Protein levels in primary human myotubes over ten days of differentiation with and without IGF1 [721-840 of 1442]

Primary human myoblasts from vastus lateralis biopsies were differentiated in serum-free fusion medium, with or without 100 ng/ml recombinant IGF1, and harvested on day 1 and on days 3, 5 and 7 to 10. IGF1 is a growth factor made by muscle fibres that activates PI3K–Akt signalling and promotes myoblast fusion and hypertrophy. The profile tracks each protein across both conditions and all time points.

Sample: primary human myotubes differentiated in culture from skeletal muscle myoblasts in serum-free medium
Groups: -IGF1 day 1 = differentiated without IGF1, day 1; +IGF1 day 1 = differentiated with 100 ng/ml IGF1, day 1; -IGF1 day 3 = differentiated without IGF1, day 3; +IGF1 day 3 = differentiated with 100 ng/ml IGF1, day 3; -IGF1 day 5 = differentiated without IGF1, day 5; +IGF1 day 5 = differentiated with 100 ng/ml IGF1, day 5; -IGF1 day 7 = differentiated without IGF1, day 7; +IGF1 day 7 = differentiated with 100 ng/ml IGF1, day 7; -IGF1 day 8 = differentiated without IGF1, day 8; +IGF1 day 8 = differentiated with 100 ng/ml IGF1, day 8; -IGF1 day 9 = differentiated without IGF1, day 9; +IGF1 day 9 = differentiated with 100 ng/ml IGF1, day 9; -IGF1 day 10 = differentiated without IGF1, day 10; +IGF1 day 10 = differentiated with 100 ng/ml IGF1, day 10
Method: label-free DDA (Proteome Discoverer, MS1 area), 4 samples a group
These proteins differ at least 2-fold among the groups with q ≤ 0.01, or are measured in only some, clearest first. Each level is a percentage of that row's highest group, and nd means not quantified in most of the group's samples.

| gene | protein | -IGF1 day 1 | +IGF1 day 1 | -IGF1 day 3 | +IGF1 day 3 | -IGF1 day 5 | +IGF1 day 5 | -IGF1 day 7 | +IGF1 day 7 | -IGF1 day 8 | +IGF1 day 8 | -IGF1 day 9 | +IGF1 day 9 | -IGF1 day 10 | +IGF1 day 10 |
| --- | --- | --- | --- | --- | --- | --- | --- | --- | --- | --- | --- | --- | --- | --- | --- |
| TPPP3 | Tubulin polymerization-promoting protein family member 3 | 43 | 56 | 62 | 69 | 75 | 87 | 80 | 90 | 76 | 91 | 88 | 100 | 88 | 97 |
| PTGR3 | Prostaglandin reductase 3 | 98 | 100 | 77 | 76 | 62 | 68 | 59 | 54 | 48 | 69 | 42 | 51 | 33 | 47 |
| OTUD6B | Deubiquitinase OTUD6B | 26 | 45 | 15 | 52 | 14 | 80 | 46 | 100 | 52 | 92 | 31 | 96 | 21 | 77 |
| SLC3A2 | Amino acid transporter heavy chain SLC3A2 | 100 | 96 | 74 | 69 | 73 | 56 | 64 | 47 | 73 | 50 | 74 | 48 | 78 | 59 |
| CNN2 | Calponin-2 | 100 | 86 | 93 | 60 | 60 | 41 | 55 | 39 | 51 | 40 | 55 | 38 | 61 | 41 |
| TNFAIP2 | Tumor necrosis factor alpha-induced protein 2 | 85 | 100 | 92 | 98 | 80 | 70 | 70 | 53 | 49 | 60 | 49 | 44 | 44 | 45 |
| CDC34 | Ubiquitin-conjugating enzyme E2 R1 | 48 | 61 | 45 | 70 | 66 | 85 | 86 | 100 | 83 | 98 | 86 | 88 | 74 | 88 |
| PLEKHO2 | Pleckstrin homology domain-containing family O member 2 | 85 | 88 | 100 | 79 | 75 | 46 | 58 | 38 | 52 | 32 | 60 | 36 | 66 | 51 |
| FKBP14 | Peptidyl-prolyl cis-trans isomerase FKBP14 | 57 | 94 | 50 | 64 | 33 | 100 | 27 | 93 | 33 | 93 | 40 | 88 | 24 | 70 |
| AFAP1 | Actin filament-associated protein 1 | 90 | 100 | 74 | 69 | 80 | 54 | 86 | 41 | 76 | 36 | 97 | 58 | 93 | 70 |
| NAGLU | Alpha-N-acetylglucosaminidase | 41 | 32 | 67 | 47 | 62 | 56 | 51 | 68 | 49 | 75 | 65 | 90 | 74 | 100 |
| NSDHL | Sterol-4-alpha-carboxylate 3-dehydrogenase, decarboxylating | 59 | 49 | 56 | 66 | 66 | 81 | 90 | 95 | 100 | 89 | 93 | 83 | 94 | 84 |
| MPC2 | Mitochondrial pyruvate carrier 2 | 48 | 46 | 52 | 62 | 61 | 71 | 65 | 93 | 67 | 97 | 65 | 100 | 63 | 96 |
| GOLGA4 | Golgin subfamily A member 4 | 37 | 52 | 40 | 70 | 55 | 81 | 70 | 96 | 73 | 100 | 60 | 99 | 59 | 96 |
| WDR77 | Methylosome protein WDR77 | 32 | 43 | 31 | 46 | 43 | 74 | 65 | 77 | 62 | 80 | 61 | 100 | 45 | 89 |
| CDS2 | Phosphatidate cytidylyltransferase 2 | 48 | 48 | 51 | 52 | 49 | 65 | 66 | 84 | 65 | 94 | 64 | 98 | 64 | 100 |
| INPP4B | Inositol polyphosphate 4-phosphatase type II | 41 | 46 | 47 | 56 | 67 | 81 | 66 | 95 | 66 | 84 | 76 | 95 | 67 | 100 |
| SLC2A3 | Solute carrier family 2, facilitated glucose transporter member 3 | 100 | 96 | 70 | 69 | 58 | 43 | 33 | 37 | 31 | 30 | 44 | 32 | 62 | 46 |
| CD2AP | CD2-associated protein | 86 | 100 | 88 | 67 | 61 | 53 | 49 | 44 | 48 | 42 | 47 | 50 | 45 | 47 |
| PAPSS1 | Bifunctional 3'-phosphoadenosine 5'-phosphosulfate synthase 1 | 72 | 100 | 50 | 60 | 49 | 52 | 48 | 44 | 35 | 38 | 52 | 44 | 49 | 49 |
| DDX50 | ATP-dependent RNA helicase DDX50 | 63 | 100 | 65 | 79 | 61 | 57 | 38 | 48 | 43 | 28 | 55 | 38 | 45 | 31 |
| SUMO4 | Small ubiquitin-related modifier 4 | 94 | 99 | 100 | 77 | 83 | 61 | 73 | 49 | 75 | 51 | 71 | 58 | 73 | 52 |
| MICU2 | Calcium uptake protein 2, mitochondrial | 44 | 39 | 58 | 57 | 60 | 73 | 64 | 89 | 50 | 100 | 49 | 94 | 61 | 94 |
| DOCK5 | Dedicator of cytokinesis protein 5 | 100 | 79 | 54 | 56 | 55 | 45 | 31 | 36 | 29 | 30 | 29 | 32 | 26 | 30 |
| P3H3 | Prolyl 3-hydroxylase 3 | 100 | 89 | 84 | 72 | 70 | 55 | 44 | 39 | 53 | 48 | 69 | 55 | 81 | 74 |
| RDH11 | Retinol dehydrogenase 11 | 46 | 51 | 45 | 72 | 57 | 89 | 64 | 92 | 66 | 93 | 71 | 94 | 71 | 100 |
| SMAP | Small acidic protein | 100 | 92 | 97 | 73 | 82 | 56 | 68 | 51 | 63 | 50 | 67 | 50 | 63 | 53 |
| HDAC4 | Histone deacetylase 4 | 95 | 69 | 84 | 83 | 100 | 58 | 81 | 45 | 93 | 42 | 99 | 47 | 93 | 52 |
| FAM162A | Protein FAM162A | 100 | 84 | 99 | 64 | 73 | 49 | 56 | 51 | 60 | 58 | 53 | 52 | 62 | 57 |
| RIPK1 | Receptor-interacting serine/threonine-protein kinase 1 | 100 | 87 | 72 | 76 | 51 | 57 | 32 | 50 | 29 | 36 | 24 | 32 | 43 | 40 |
| MEST | Mesoderm-specific transcript homolog protein | 98 | 90 | 100 | 74 | 90 | 46 | 67 | 42 | 59 | 41 | 69 | 46 | 71 | 44 |
| FAM98B | Protein FAM98B | 89 | 87 | 100 | 65 | 80 | 57 | 66 | 47 | 64 | 52 | 69 | 51 | 73 | 50 |
| PPP1R13L | RelA-associated inhibitor | 100 | 88 | 71 | 54 | 66 | 43 | 54 | 41 | 45 | 31 | 67 | 59 | 69 | 67 |
| SOD2 | Superoxide dismutase [Mn], mitochondrial | 51 | 49 | 99 | 48 | 100 | 46 | 80 | 44 | 65 | 41 | 80 | 41 | 84 | 42 |
| RANGAP1 | Ran GTPase-activating protein 1 | 100 | 92 | 85 | 78 | 86 | 58 | 71 | 51 | 78 | 51 | 75 | 50 | 77 | 48 |
| LMO7 | LIM domain only protein 7 | 100 | 89 | 79 | 62 | 63 | 53 | 54 | 46 | 52 | 47 | 57 | 54 | 56 | 47 |
| ANK2 | Ankyrin-2 | 49 | 47 | 58 | 57 | 66 | 57 | 69 | 57 | 76 | 61 | 94 | 67 | 100 | 73 |
| SYTL2 | Synaptotagmin-like protein 2 | 37 | 33 | 44 | 70 | 76 | 88 | 89 | 100 | 87 | 85 | 75 | 81 | 70 | 76 |
| MAN2B1 | Lysosomal alpha-mannosidase | 52 | 55 | 54 | 39 | 46 | 70 | 57 | 77 | 60 | 89 | 69 | 100 | 53 | 92 |
| PHF6 | PHD finger protein 6 | 100 | 94 | 58 | 66 | 53 | 54 | 40 | 38 | 37 | 32 | 34 | 40 | 35 | 31 |
| PLD3 | 5'-3' exonuclease PLD3 | 100 | 88 | 64 | 54 | 55 | 48 | 53 | 48 | 51 | 42 | 54 | 45 | 55 | 41 |
| HNRNPLL | Heterogeneous nuclear ribonucleoprotein L-like | 100 | 90 | 95 | 71 | 86 | 54 | 72 | 45 | 53 | 46 | 71 | 55 | 68 | 53 |
| DDAH1 | N(G),N(G)-dimethylarginine dimethylaminohydrolase 1 | 100 | 96 | 95 | 75 | 85 | 47 | 88 | 43 | 72 | 41 | 82 | 42 | 84 | 45 |
| ARHGAP10 | Rho GTPase-activating protein 10 | 42 | 42 | 37 | 55 | 59 | 73 | 67 | 86 | 75 | 93 | 80 | 90 | 72 | 100 |
| CSPG4 | Chondroitin sulfate proteoglycan 4 | 83 | 84 | 63 | 68 | 51 | 64 | 51 | 81 | 54 | 100 | 46 | 85 | 47 | 96 |
| PAK1IP1 | p21-activated protein kinase-interacting protein 1 | 70 | 75 | 80 | 100 | 84 | 90 | 88 | 54 | 75 | 41 | 75 | 44 | 75 | 37 |
| DBN1 | Drebrin | 44 | 47 | 55 | 56 | 64 | 56 | 82 | 65 | 99 | 73 | 93 | 60 | 100 | 63 |
| GTF2E2 | Transcription initiation factor IIE subunit beta | 100 | 95 | 81 | 87 | 70 | 60 | 42 | 43 | 29 | 32 | 41 | 37 | 41 | 31 |
| WDR5 | WD repeat-containing protein 5 | 84 | 88 | 100 | 93 | 97 | 61 | 68 | 39 | 60 | 48 | 60 | 30 | 77 | 38 |
| TNS3 | Tensin-3 | 100 | 73 | 100 | 54 | 55 | 44 | 41 | 44 | 36 | 36 | 42 | 39 | 40 | 37 |
| PHYH | Phytanoyl-CoA dioxygenase, peroxisomal | 24 | 26 | 25 | 25 | 22 | 92 | 26 | 100 | 38 | 94 | 40 | 97 | 36 | 38 |
| PDLIM7 | PDZ and LIM domain protein 7 | 100 | 99 | 88 | 66 | 75 | 52 | 61 | 47 | 59 | 50 | 65 | 58 | 71 | 64 |
| GEMIN4 | Gem-associated protein 4 | 35 | 50 | 24 | 65 | 70 | 85 | 44 | 84 | 77 | 65 | 100 | 86 | 40 | 46 |
| PRMT5 | Protein arginine N-methyltransferase 5 | 47 | 46 | 49 | 60 | 64 | 79 | 75 | 99 | 74 | 100 | 75 | 98 | 74 | 95 |
| ANKRD13A | Ankyrin repeat domain-containing protein 13A | 97 | 100 | 64 | 75 | 60 | 57 | 53 | 50 | 52 | 38 | 56 | 38 | 49 | 35 |
| SOD3 | Extracellular superoxide dismutase [Cu-Zn] | 36 | 33 | 57 | 45 | 65 | 54 | 83 | 38 | 100 | 43 | 94 | 40 | 91 | 35 |
| EIPR1 | EARP and GARP complex-interacting protein 1 | 39 | 43 | 39 | 37 | 44 | 62 | 68 | 76 | 61 | 100 | 52 | 91 | 41 | 76 |
| ZNF787 | Zinc finger protein 787 | 51 | 100 | 60 | 20 | 52 | 23 | 14 | 21 | 19 | 14 | 50 | 9 | 15 | 13 |
| CAMK2D | Calcium/calmodulin-dependent protein kinase type II subunit delta | 39 | 34 | 76 | 44 | 58 | 77 | 68 | 76 | 70 | 84 | 73 | 100 | 87 | 93 |
| STXBP1 | Syntaxin-binding protein 1 | 94 | 79 | 100 | 51 | 88 | 47 | 55 | 38 | 52 | 45 | 67 | 51 | 82 | 58 |
| TNS1 | Tensin-1 | 46 | 45 | 58 | 69 | 67 | 83 | 100 | 95 | 95 | 92 | 85 | 88 | 84 | 94 |
| GPX7 | Glutathione peroxidase 7 | 37 | 36 | 45 | 58 | 46 | 86 | 64 | 100 | 58 | 89 | 62 | 95 | 61 | 85 |
| DGKA | Diacylglycerol kinase alpha | 100 | 95 | 85 | 62 | 62 | 49 | 43 | 42 | 42 | 37 | 48 | 45 | 57 | 47 |
| ADAM9 | Disintegrin and metalloproteinase domain-containing protein 9 | 98 | 100 | 78 | 80 | 68 | 47 | 52 | 22 | 46 | 28 | 57 | 26 | 67 | 29 |
| MCAM | Cell surface glycoprotein MUC18 | 100 | 90 | 60 | 65 | 61 | 83 | 71 | 70 | 68 | 54 | 64 | 45 | 59 | 38 |
| MYBPC1 | Myosin-binding protein C, slow-type | 48 | 37 | 76 | 36 | 36 | 17 | 37 | 26 | 98 | 47 | 40 | 45 | 100 | 48 |
| MGAT1 | Alpha-1,3-mannosyl-glycoprotein 2-beta-N-acetylglucosaminyltransferase | 67 | 86 | 61 | 100 | 41 | 63 | 42 | 37 | 36 | 30 | 24 | 32 | 38 | 39 |
| STIM1 | Stromal interaction molecule 1 | 51 | 49 | 47 | 48 | 50 | 65 | 53 | 87 | 52 | 89 | 45 | 89 | 40 | 100 |
| GNAQ | Guanine nucleotide-binding protein G(q) subunit alpha | 93 | 78 | 100 | 62 | 81 | 53 | 74 | 49 | 74 | 49 | 65 | 46 | 82 | 52 |
| IKBIP | Inhibitor of nuclear factor kappa-B kinase-interacting protein | 100 | 85 | 83 | 76 | 65 | 53 | 48 | 50 | 46 | 50 | 48 | 54 | 57 | 51 |
| VRK1 | Serine/threonine-protein kinase VRK1 | 96 | 100 | 62 | 65 | 67 | 49 | 50 | 38 | 38 | 26 | 42 | 34 | 40 | 37 |
| FKBP1A | Peptidyl-prolyl cis-trans isomerase FKBP1A | 19 | 27 | 22 | 19 | 17 | 69 | 44 | 66 | 43 | 100 | 37 | 80 | 21 | 68 |
| GGCX | Vitamin K-dependent gamma-carboxylase | 100 | 100 | 59 | 67 | 41 | 48 | 37 | 48 | 47 | 37 | 43 | 43 | 37 | 42 |
| TBC1D24 | TBC1 domain family member 24 | 38 | 41 | 52 | 62 | 64 | 84 | 65 | 96 | 74 | 100 | 75 | 99 | 65 | 99 |
| SPART | Spartin | 43 | 60 | 53 | 79 | 68 | 91 | 65 | 96 | 69 | 98 | 60 | 100 | 57 | 81 |
| PLCD1 | 1-phosphatidylinositol 4,5-bisphosphate phosphodiesterase delta-1 | 51 | 47 | 48 | 63 | 58 | 79 | 88 | 93 | 93 | 100 | 77 | 99 | 76 | 95 |
| NAT10 | RNA cytidine acetyltransferase | 81 | 80 | 83 | 100 | 80 | 70 | 71 | 52 | 68 | 49 | 54 | 45 | 64 | 46 |
| PGM2 | Phosphopentomutase | 96 | 95 | 100 | 67 | 83 | 56 | 67 | 47 | 55 | 46 | 58 | 50 | 71 | 53 |
| BPHL | Serine hydrolase BPHL | 47 | 50 | 39 | 50 | 43 | 72 | 67 | 82 | 68 | 99 | 64 | 98 | 50 | 100 |
| CGGBP1 | CGG triplet repeat-binding protein 1 | 100 | 94 | 77 | 49 | 51 | 39 | 53 | 34 | 38 | 29 | 40 | 27 | 46 | 34 |
| FGD4 | FYVE, RhoGEF and PH domain-containing protein 4 | 100 | 84 | 82 | 62 | 66 | 40 | 48 | 30 | 40 | 26 | 45 | 31 | 51 | 26 |
| PFN2 | Profilin-2 | 68 | 70 | 65 | 53 | 52 | 72 | 51 | 78 | 45 | 84 | 56 | 100 | 42 | 81 |
| CTBP2 | C-terminal-binding protein 2 | 100 | 84 | 72 | 68 | 72 | 44 | 47 | 52 | 43 | 35 | 42 | 33 | 49 | 44 |
| PARK7 | Parkinson disease protein 7 | 37 | 42 | 40 | 43 | 36 | 76 | 62 | 86 | 61 | 100 | 56 | 97 | 44 | 90 |
| SVIL | Supervillin | 51 | 47 | 62 | 61 | 73 | 72 | 94 | 86 | 100 | 98 | 88 | 86 | 86 | 91 |
| MYADM | Myeloid-associated differentiation marker | 58 | 50 | 70 | 68 | 83 | 82 | 87 | 79 | 98 | 85 | 100 | 83 | 99 | 77 |
| MCU | Calcium uniporter protein, mitochondrial | 50 | 43 | 62 | 61 | 76 | 70 | 78 | 84 | 74 | 94 | 67 | 93 | 61 | 100 |
| PJA2 | E3 ubiquitin-protein ligase Praja-2 | 8 | 67 | 60 | 100 | 44 | 81 | 50 | 58 | 24 | 25 | 11 | 59 | 36 | 29 |
| PAWR | PRKC apoptosis WT1 regulator protein | 100 | 97 | 82 | 49 | 69 | 40 | 62 | 41 | 77 | 41 | 83 | 38 | 82 | 45 |
| KCTD12 | BTB/POZ domain-containing protein KCTD12 | 39 | 44 | 75 | 60 | 72 | 53 | 71 | 61 | 69 | 59 | 81 | 69 | 100 | 78 |
| LYZ | Lysozyme C | 100 | 95 | 86 | 64 | 68 | 45 | 52 | 41 | 49 | 42 | 54 | 49 | 65 | 63 |
| MPZL1 | Myelin protein zero-like protein 1 | 100 | 78 | 74 | 35 | 54 | 42 | 30 | 21 | 40 | 26 | 24 | 41 | 53 | 23 |
| EBNA1BP2 | Probable rRNA-processing protein EBP2 | 87 | 75 | 100 | 85 | 95 | 67 | 85 | 54 | 92 | 48 | 84 | 50 | 94 | 46 |
| CEP170 | Centrosomal protein of 170 kDa | 61 | 58 | 54 | 47 | 48 | 57 | 55 | 75 | 61 | 96 | 51 | 97 | 58 | 100 |
| LHPP | Phospholysine phosphohistidine inorganic pyrophosphate phosphatase | 100 | 93 | 100 | 79 | 98 | 56 | 76 | 48 | 75 | 47 | 82 | 45 | 86 | 49 |
| COL5A1 | Collagen alpha-1(V) chain | 65 | 44 | 43 | 26 | 42 | 61 | 36 | 46 | 36 | 62 | 66 | 83 | 81 | 100 |
| SYMPK | Symplekin | 87 | 88 | 100 | 75 | 86 | 73 | 55 | 49 | 59 | 38 | 58 | 46 | 52 | 42 |
| RWDD1 | RWD domain-containing protein 1 | 47 | 44 | 46 | 47 | 55 | 67 | 69 | 83 | 83 | 94 | 65 | 100 | 77 | 76 |
| PHLDB1 | Pleckstrin homology-like domain family B member 1 | 47 | 67 | 62 | 85 | 76 | 84 | 84 | 92 | 92 | 84 | 87 | 87 | 100 | 88 |
| PHPT1 | 14 kDa phosphohistidine phosphatase | 10 | 34 | 18 | 30 | 9 | 53 | 42 | 48 | 33 | 100 | 34 | 98 | 41 | 75 |
| LAMB2 | Laminin subunit beta-2 | 54 | 49 | 56 | 64 | 70 | 74 | 91 | 84 | 100 | 90 | 83 | 88 | 86 | 88 |
| CIAO2B | Cytosolic iron-sulfur assembly component 2B | 42 | 47 | 32 | 37 | 45 | 61 | 38 | 64 | 42 | 60 | 67 | 100 | 27 | 37 |
| DNAJC2 | DnaJ homolog subfamily C member 2 | 45 | 46 | 43 | 54 | 56 | 71 | 68 | 90 | 84 | 99 | 68 | 100 | 70 | 92 |
| MECP2 | Methyl-CpG-binding protein 2 | 60 | 61 | 83 | 52 | 75 | 48 | 72 | 42 | 83 | 45 | 84 | 53 | 100 | 54 |
| MAGED2 | Melanoma-associated antigen D2 | 45 | 53 | 50 | 75 | 65 | 76 | 89 | 89 | 100 | 95 | 91 | 91 | 85 | 88 |
| NIPSNAP1 | Protein NipSnap homolog 1 | 96 | 73 | 100 | 68 | 72 | 54 | 65 | 45 | 61 | 46 | 65 | 41 | 68 | 51 |
| SLFN5 | Schlafen family member 5 | 100 | 83 | 92 | 65 | 89 | 44 | 48 | 45 | 52 | 43 | 72 | 45 | 60 | 50 |
| ZNF598 | E3 ubiquitin-protein ligase ZNF598 | 95 | 100 | 81 | 82 | 71 | 66 | 53 | 68 | 57 | 40 | 61 | 50 | 70 | 51 |
| PCK2 | Phosphoenolpyruvate carboxykinase [GTP], mitochondrial | 46 | 43 | 56 | 43 | 71 | 57 | 59 | 63 | 60 | 79 | 77 | 81 | 80 | 100 |
| SFXN1 | Sideroflexin-1 | 81 | 68 | 100 | 61 | 85 | 55 | 70 | 43 | 62 | 44 | 63 | 51 | 63 | 50 |
| LRPAP1 | Alpha-2-macroglobulin receptor-associated protein | 94 | 100 | 65 | 55 | 53 | 46 | 46 | 49 | 51 | 49 | 54 | 56 | 66 | 55 |
| NUP107 | Nuclear pore complex protein Nup107 | 85 | 90 | 100 | 83 | 91 | 72 | 80 | 46 | 65 | 44 | 65 | 46 | 59 | 45 |
| PHKB | Phosphorylase b kinase regulatory subunit beta | 68 | 64 | 59 | 85 | 76 | 85 | 73 | 100 | 15 | 98 | 74 | 39 | 36 | 96 |
| USE1 | Vesicle transport protein USE1 | 52 | 45 | 70 | 59 | 100 | 82 | 74 | 68 | 68 | 76 | 89 | 85 | 85 | 88 |
| NUP133 | Nuclear pore complex protein Nup133 | 46 | 36 | 69 | 33 | 34 | 19 | 29 | 18 | 100 | 33 | 31 | 25 | 86 | 27 |
| NIBAN1 | Protein Niban 1 | 33 | 28 | 41 | 32 | 61 | 31 | 42 | 43 | 55 | 62 | 69 | 51 | 77 | 100 |
| MSH2 | DNA mismatch repair protein Msh2 | 100 | 88 | 91 | 63 | 66 | 49 | 71 | 48 | 55 | 45 | 60 | 38 | 62 | 41 |
| SLC30A7 | Zinc transporter 7 | 100 | 97 | 71 | 88 | 57 | 68 | 35 | 47 | 37 | 50 | 40 | 64 | 38 | 66 |
| QRICH1 | Transcriptional regulator QRICH1 | 92 | 100 | 79 | 68 | 58 | 53 | 52 | 37 | 51 | 41 | 48 | 32 | 61 | 35 |
| ERBB2 | Receptor tyrosine-protein kinase erbB-2 | 10 | 19 | 40 | 68 | 38 | 72 | 90 | 96 | 71 | 100 | 70 | 51 | 38 | 23 |